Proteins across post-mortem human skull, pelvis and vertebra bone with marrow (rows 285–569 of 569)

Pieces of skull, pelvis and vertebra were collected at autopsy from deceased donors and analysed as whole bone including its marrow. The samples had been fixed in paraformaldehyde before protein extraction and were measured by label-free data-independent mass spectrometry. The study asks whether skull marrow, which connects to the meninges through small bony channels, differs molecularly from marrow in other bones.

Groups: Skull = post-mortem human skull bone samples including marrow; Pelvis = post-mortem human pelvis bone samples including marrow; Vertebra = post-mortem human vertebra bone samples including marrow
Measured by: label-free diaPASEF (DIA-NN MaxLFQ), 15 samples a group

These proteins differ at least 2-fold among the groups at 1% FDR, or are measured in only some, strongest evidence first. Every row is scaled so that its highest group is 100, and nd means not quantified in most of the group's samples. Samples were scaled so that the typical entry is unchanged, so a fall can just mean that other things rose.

gene name	name	Skull	Pelvis	Vertebra
PRKD1	Serine/threonine-protein kinase D1	nd	100	36
TPM2	Tropomyosin beta chain	100	36	78
KAT7	Histone acetyltransferase KAT7	40	100	53
PYM1	Partner of Y14 and mago	100	30	69
SCIN	Scinderin	100	36	nd
BRD10	Uncharacterized bromodomain-containing protein 10	100	37	43
ECM1	Extracellular matrix protein 1	100	49	63
RTN1	Reticulon-1	55	30	100
RRP1B	Ribosomal RNA processing protein 1 homolog B	nd	100	44
RTF1	RNA polymerase-associated protein RTF1 homolog	100	47	90
MAP2K7	Dual specificity mitogen-activated protein kinase kinase 7	61	100	30
EFEMP1	EGF-containing fibulin-like extracellular matrix protein 1	100	31	42
ACTA1	Actin, alpha skeletal muscle	100	73	26
RPL6	Large ribosomal subunit protein eL6	43	100	48
CRYAB	Alpha-crystallin B chain	96	100	40
RAC1	Ras-related C3 botulinum toxin substrate 1	86	50	100
HSPG2	Basement membrane-specific heparan sulfate proteoglycan core protein	100	55	48
MYO1G	Unconventional myosin-Ig	46	100	67
KNTC1	Kinetochore-associated protein 1	47	64	100
HMGB1	High mobility group protein B1	40	100	53
RPS14	Small ribosomal subunit protein uS11	40	100	80
SERPINC1	Antithrombin-III	100	35	51
HMGA1	High mobility group protein HMG-I/HMG-Y	82	37	100
TMED3	Transmembrane emp24 domain-containing protein 3	83	100	42
DCAF1	DDB1- and CUL4-associated factor 1	42	100	61
CDC42BPB	Serine/threonine-protein kinase MRCK beta	100	47	79
PFN1	Profilin-1	47	56	100
MEAF6	Chromatin modification-related protein MEAF6	100	49	77
DBR1	Lariat debranching enzyme	47	100	65
MT-ND4	NADH-ubiquinone oxidoreductase chain 4	51	100	48
NEDD8	Ubiquitin-like protein NEDD8	84	27	100
S100A12	Protein S100-A12	37	75	100
CACNB1	Voltage-dependent L-type calcium channel subunit beta-1	100	46	97
TPD52	Tumor protein D52	94	34	100
MYL12B/MYL12A	Myosin regulatory light chain 12B	83	48	100
TAF15	TATA-binding protein-associated factor 2N	43	100	48
TTC3	E3 ubiquitin-protein ligase TTC3	100	41	26
BPI	Bactericidal permeability-increasing protein	39	100	55
AFM	Afamin	100	41	70
CD48	CD48 antigen	94	37	100
PLEK	Pleckstrin	43	100	63
AGFG2	Arf-GAP domain and FG repeat-containing protein 2	45	100	48
POLE	DNA polymerase epsilon catalytic subunit A	100	37	72
YBX1	Y-box-binding protein 1	65	41	100
RHOT1	Mitochondrial Rho GTPase 1	49	75	100
THBS1	Thrombospondin-1	100	49	67
SOD3	Extracellular superoxide dismutase [Cu-Zn]	100	36	35
H2BC17/H2BC20P/H2BC19P/…	Histone H2B type 1-O	41	100	30
DTNBP1	Dysbindin	49	100	70
MTHFS	5-formyltetrahydrofolate cyclo-ligase	49	nd	100
GP1BB	Platelet glycoprotein Ib beta chain	74	47	100
AP5Z1	AP-5 complex subunit zeta-1	39	100	67
EEFSEC	Selenocysteine-specific elongation factor	49	100	72
VASP	Vasodilator-stimulated phosphoprotein	53	41	100
PLTP	Phospholipid transfer protein	100	47	34
EPX	Eosinophil peroxidase	43	100	70
SERPIND1	Heparin cofactor 2	100	43	61
CTCF	Transcriptional repressor CTCF	38	100	35
MAX	Protein max	100	48	61
ALDH1A3	Retinaldehyde dehydrogenase 3	40	96	100
CA3	Carbonic anhydrase 3	36	100	34
CHMP1A	Charged multivesicular body protein 1a	81	47	100
TFG	Protein TFG	100	48	84
UNC93B1	Protein unc-93 homolog B1	nd	100	44
SMU1	WD40 repeat-containing protein SMU1	49	100	66
DAAM1	Disheveled-associated activator of morphogenesis 1	81	47	100
SFXN2	Sideroflexin-2	nd	100	49
ADD1	Alpha-adducin	100	49	63
NOA1	Nitric oxide-associated protein 1	100	44	67
PGAM1	Phosphoglycerate mutase 1	60	100	48
RPL14	Large ribosomal subunit protein eL14	46	100	61
GPI	Glucose-6-phosphate isomerase	49	100	94
SPAG7	Sperm-associated antigen 7	100	48	99
LEPR	Leptin receptor	50	100	45
DNAAF5	Dynein axonemal assembly factor 5	39	100	64
S100A9	Protein S100-A9	38	100	99
RPS13	Small ribosomal subunit protein uS15	49	100	70
ATP5ME	ATP synthase F(0) complex subunit e, mitochondrial	100	45	92
NDUFV2	NADH dehydrogenase [ubiquinone] flavoprotein 2, mitochondrial	94	44	100
SURF6	Surfeit locus protein 6	100	44	70
CTNNBL1	Beta-catenin-like protein 1	48	100	78
SNX3	Sorting nexin-3	45	71	100
ZCCHC3	Zinc finger CCHC domain-containing protein 3	45	100	64
MAP1A	Microtubule-associated protein 1A	100	nd	34
KGD4	Alpha-ketoglutarate dehydrogenase component 4	100	36	74
TPRKB	EKC/KEOPS complex subunit TPRKB	43	100	73
UFC1	Ubiquitin-fold modifier-conjugating enzyme 1	100	44	93
CHAMP1	Chromosome alignment-maintaining phosphoprotein 1	45	100	85
SYTL4	Synaptotagmin-like protein 4	45	100	72
RAB44	Ras-related protein Rab-44	43	72	100
CAPG	Macrophage-capping protein	46	64	100
ABHD16A	Phosphatidylserine lipase ABHD16A	48	100	63
CAMKK2	Calcium/calmodulin-dependent protein kinase kinase 2	100	45	47
EXOSC4	Exosome complex component RRP41	48	100	61
RPS23	Small ribosomal subunit protein uS12	35	100	76
TBCE	Tubulin-specific chaperone E	49	100	69
ALYREF	THO complex subunit 4	44	100	51
PEX11B	Peroxisomal membrane protein 11B	41	100	60
SIRT5	NAD-dependent protein deacylase sirtuin-5, mitochondrial	46	100	58
ANG	Angiogenin	100	39	46
PDCD11	Protein RRP5 homolog	43	100	70
ELOC	Elongin-C	46	100	84
TRPC5	Short transient receptor potential channel 5	46	90	100
SSNA1	Microtubule nucleation factor SSNA1	83	48	100
SSR1	Translocon-associated protein subunit alpha	77	38	100
EEF1B2	Elongation factor 1-beta	72	49	100
TCP11L2	T-complex protein 11-like protein 2	100	37	73
MEPE	Matrix extracellular phosphoglycoprotein	43	100	68
CTSC	Dipeptidyl peptidase 1	49	100	70
CKMT1A	Creatine kinase U-type, mitochondrial	100	nd	29
RAB5A	Ras-related protein Rab-5A	98	49	100
SLC44A1	Choline transporter-like protein 1	50	100	59
ARPC3	Actin-related protein 2/3 complex subunit 3	49	100	82
CEACAM6	Cell adhesion molecule CEACAM6	36	100	51
ASF1A	Histone chaperone ASF1A	42	100	80
EPB42	Protein 4.2	100	57	47
CHMP6	Charged multivesicular body protein 6	100	48	81
RALY	RNA-binding protein Raly	89	49	100
MRPL1	Large ribosomal subunit protein uL1m	100	43	76
MECP2	Methyl-CpG-binding protein 2	100	50	75
PPP4R1	Serine/threonine-protein phosphatase 4 regulatory subunit 1	46	93	100
NME4	Nucleoside diphosphate kinase, mitochondrial	69	100	47
PRKACB	cAMP-dependent protein kinase catalytic subunit beta	38	100	39
PTBP2	Polypyrimidine tract-binding protein 2	57	41	100
LACTB2	Endoribonuclease LACTB2	48	100	54
PALM	Paralemmin-1	100	41	47
CWC27	Spliceosome-associated protein CWC27 homolog	100	45	85
ZSWIM9	Uncharacterized protein ZSWIM9	100	nd	42
B4GALT5	Beta-1,4-galactosyltransferase 5	48	100	83
SENP2	Sentrin-specific protease 2	100	54	46
CUX1	Homeobox protein cut-like 1	55	100	43
AMBP	Protein AMBP	100	45	74
RMND1	Required for meiotic nuclear division protein 1 homolog	38	100	59
MYH10	Myosin-10	100	69	49
GCA	Grancalcin	41	72	100
CHMP4A	Charged multivesicular body protein 4a	76	44	100
MTG1	Mitochondrial ribosome-associated GTPase 1	nd	100	42
CNN2	Calponin-2	79	47	100
ACTG2/ACTA1	Actin, gamma-enteric smooth muscle	96	100	48
R3HDM1	R3H domain-containing protein 1	43	100	91
VKORC1L1	Vitamin K epoxide reductase complex subunit 1-like protein 1	37	100	66
RPS19	Small ribosomal subunit protein eS19	43	36	100
ENGASE	Cytosolic endo-beta-N-acetylglucosaminidase	100	84	43
PLIN1	Perilipin-1	100	36	43
DCLK1	Serine/threonine-protein kinase DCLK1	100	nd	33
C9orf40	Uncharacterized protein C9orf40	100	41	42
H2BC5	Histone H2B type 1-D	37	100	60
C1QB	Complement C1q subcomponent subunit B	100	41	44
H2BC1	Histone H2B type 1-A	49	100	70
RFTN1	Raftlin	100	50	65
ENPP1	Ectonucleotide pyrophosphatase/phosphodiesterase family member 1	100	69	46
SP110	Sp110 nuclear body protein	54	100	43
PTMS	Parathymosin	100	38	58
FTSJ1	tRNA (cytidine(32)/guanosine(34)-2'-O)-methyltransferase	100	44	65
DEGS1	Sphingolipid delta(4)-desaturase DES1	nd	100	48
ITIH2	Inter-alpha-trypsin inhibitor heavy chain H2	100	37	42
SPI1	Transcription factor PU.1	44	100	80
WDR43	WD repeat-containing protein 43	47	100	58
LSM2	U6 snRNA-associated Sm-like protein LSm2	84	43	100
SAP30BP	SAP30-binding protein	56	42	100
GTF2IRD2	General transcription factor II-I repeat domain-containing protein 2A	100	nd	46
DHX16	Pre-mRNA-splicing factor ATP-dependent RNA helicase DHX16	48	100	60
RIC8B	Chaperone Ric-8B	77	36	100
CAV1	Caveolin-1	100	59	40
BCAM	Basal cell adhesion molecule	100	47	59
CDCA2	Cell division cycle-associated protein 2	100	48	97
IGFBP7	Insulin-like growth factor-binding protein 7	48	100	80
GDE1	Glycerophosphodiester phosphodiesterase 1	70	100	48
CAMP	Cathelicidin antimicrobial peptide	35	100	82
COMMD7	COMM domain-containing protein 7	43	100	66
GTF2H1	General transcription factor IIH subunit 1	49	100	48
RHCE/RHD	Blood group Rh(CE) polypeptide	80	100	39
SPAG5	Sperm-associated antigen 5	nd	44	100
IGHV1-2	Immunoglobulin heavy variable 1-2	100	40	69
IRAK3	Interleukin-1 receptor-associated kinase 3	47	100	50
BTF3	Transcription factor BTF3	nd	100	38
FCAR	Immunoglobulin alpha Fc receptor	88	41	100
MKLN1	Muskelin	100	47	71
AGRN	Agrin	79	100	47
ADIRF	Adipogenesis regulatory factor	100	nd	34
C1QA	Complement C1q subcomponent subunit A	100	46	39
SRSF3	Serine/arginine-rich splicing factor 3	49	100	73
GNB1	Guanine nucleotide-binding protein G(I)/G(S)/G(T) subunit beta-1	44	100	54
FKBP10	Peptidyl-prolyl cis-trans isomerase FKBP10	100	41	39
TMEM102	Transmembrane protein 102	nd	100	48
AOC2/AOC3	Amine oxidase [copper-containing] 2	100	46	53
CARD6	Caspase recruitment domain-containing protein 6	44	100	78
AKT1	RAC-alpha serine/threonine-protein kinase	41	100	62
CLUH	Clustered mitochondria protein homolog	47	100	89
EFHD2	EF-hand domain-containing protein D2	51	47	100
ANXA5	Annexin A5	100	49	71
SMARCAD1	SWI/SNF-related matrix-associated actin-dependent regulator of chromatin subfamily A containing DEAD/H box 1	nd	100	44
SRCAP	Helicase SRCAP	56	49	100
PPP2R5C/PPP2R5D	Serine/threonine-protein phosphatase 2A 56 kDa regulatory subunit gamma isoform	50	100	48
UQCRFS1	Cytochrome b-c1 complex subunit Rieske, mitochondrial	100	47	76
MRPL39	Large ribosomal subunit protein mL39	46	100	45
RPS25	Small ribosomal subunit protein eS25	46	48	100
PRSS57	Serine protease 57	44	100	48
ALOX5AP	Arachidonate 5-lipoxygenase-activating protein	38	100	52
QPCT	Glutaminyl-peptide cyclotransferase	41	100	69
UFM1	Ubiquitin-fold modifier 1	74	42	100
CDK17	Cyclin-dependent kinase 17	nd	100	47
PUM2	Pumilio homolog 2	nd	100	47
FBXO7	F-box only protein 7	100	49	76
MIF	Macrophage migration inhibitory factor	51	100	49
METTL16	RNA N(6)-adenosine-methyltransferase METTL16	54	48	100
CELF1	CUGBP Elav-like family member 1	49	100	57
WBP11	WW domain-binding protein 11	100	58	44
H2BK1/H2BC5/H2BC1	Histone H2B type 2-K1	46	100	96
PPL	Periplakin	100	nd	48
ACBD3	Golgi resident protein GCP60	100	48	81
SARM1	NAD(+) hydrolase SARM1	100	45	40
COL6A3	Collagen alpha-3(VI) chain	100	48	80
C1QC	Complement C1q subcomponent subunit C	97	100	43
CLP1	Polyribonucleotide 5'-hydroxyl-kinase Clp1	52	100	50
RPL12	Large ribosomal subunit protein uL11	57	48	100
UQCRQ	Cytochrome b-c1 complex subunit 8	46	100	55
ARFGAP1	ADP-ribosylation factor GTPase-activating protein 1	nd	47	100
CPN1	Carboxypeptidase N catalytic chain	100	44	62
CFI	Complement factor I	100	48	51
S100P	Protein S100-P	44	79	100
RPL36A/RPL36AL	Large ribosomal subunit protein eL42	42	100	83
TPBG	Trophoblast glycoprotein	100	nd	42
LRRK2	Leucine-rich repeat serine/threonine-protein kinase 2	53	100	47
NDUFB6	NADH dehydrogenase [ubiquinone] 1 beta subcomplex subunit 6	100	48	99
VWA1	von Willebrand factor A domain-containing protein 1	100	nd	49
TINAGL1	Tubulointerstitial nephritis antigen-like	100	40	42
SPAG9	C-Jun-amino-terminal kinase-interacting protein 4	90	46	100
ANP32B	Acidic leucine-rich nuclear phosphoprotein 32 family member B	48	87	100
APOBEC3B	DNA dC->dU-editing enzyme APOBEC-3B	nd	100	49
RCN3	Reticulocalbin-3	100	68	49
MZT2B/MZT2A	Mitotic-spindle organizing protein 2B	46	68	100
INPP5K	Inositol polyphosphate 5-phosphatase K	49	100	58
SPPL2A	Signal peptide peptidase-like 2A	50	100	62
POTEF/POTEI/POTEJ/…	POTE ankyrin domain family member F	57	100	43
JAKMIP2	Janus kinase and microtubule-interacting protein 2	42	100	66
TGFBI	Transforming growth factor-beta-induced protein ig-h3	100	50	61
STAB2	Stabilin-2	49	77	100
CD82	CD82 antigen	70	44	100
AGT	Angiotensinogen	100	43	98
ICAM1	Intercellular adhesion molecule 1	100	48	80
PCBP3/PCBP1/PCBP2	Poly(rC)-binding protein 3	60	49	100
CCDC183	Coiled-coil domain-containing protein 183	60	45	100
CASP8	Caspase-8	58	49	100
BST1	ADP-ribosyl cyclase/cyclic ADP-ribose hydrolase 2	45	100	88
ABCA7	Phospholipid-transporting ATPase ABCA7	nd	100	47
DRAP1	Dr1-associated corepressor	49	55	100
RAB3D	Ras-related protein Rab-3D	48	66	100
TRMT1L	tRNA (guanine(27)-N(2))-dimethyltransferase	100	44	55
CD177	CD177 antigen	44	100	44
PFDN4	Prefoldin subunit 4	100	43	93
PRKCI	Protein kinase C iota type	nd	100	45
SEC61B	Protein transport protein Sec61 subunit beta	100	50	76
CLYBL	Citramalyl-CoA lyase, mitochondrial	100	42	92
C8B	Complement component C8 beta chain	100	76	48
VCAN	Versican core protein	100	43	45
HRG	Histidine-rich glycoprotein	100	49	73
C4BPA	C4b-binding protein alpha chain	100	50	56
CPB2	Carboxypeptidase B2	100	nd	47
CLTA	Clathrin light chain A	74	45	100
FDFT1	Squalene synthase	100	47	75
ITIH1	Inter-alpha-trypsin inhibitor heavy chain H1	100	52	48
ARL6IP5	PRA1 family protein 3	100	50	61
PHOSPHO1	Phosphoethanolamine/phosphocholine phosphatase	100	62	48
AKT2	RAC-beta serine/threonine-protein kinase	nd	100	47
CTSH	Pro-cathepsin H	88	49	100
SPN	Leukosialin	44	100	95
CLPTM1	Putative lipid scramblase CLPTM1	100	48	51
FBLL1	RNA 2'-O-methyltransferase FBLL1	100	50	78
EVL	Ena/VASP-like protein	83	46	100
TMCC3	Transmembrane and coiled-coil domain protein 3	100	nd	44
HEMGN	Hemogen	88	49	100
PLCD1	1-phosphatidylinositol 4,5-bisphosphate phosphodiesterase delta-1	100	56	49
SH3BGRL	Adapter SH3BGRL	83	47	100
TOMM5	Mitochondrial import receptor subunit TOM5 homolog	100	50	82
LAMA5	Laminin subunit alpha-5	100	48	46
ODF2	Outer dense fiber protein 2	100	73	49
GC	Vitamin D-binding protein	100	50	73
PLVAP	Plasmalemma vesicle-associated protein	100	nd	48
PSAP	Prosaposin	71	49	100
AHSP	Alpha-hemoglobin-stabilizing protein	75	47	100
FCGR3A	Low affinity immunoglobulin gamma Fc region receptor III-A	48	48	100
SLC25A21	Mitochondrial 2-oxodicarboxylate carrier	100	51	48
ARR3	Arrestin-C	53	100	50
OTUD6B	Deubiquitinase OTUD6B	100	50	81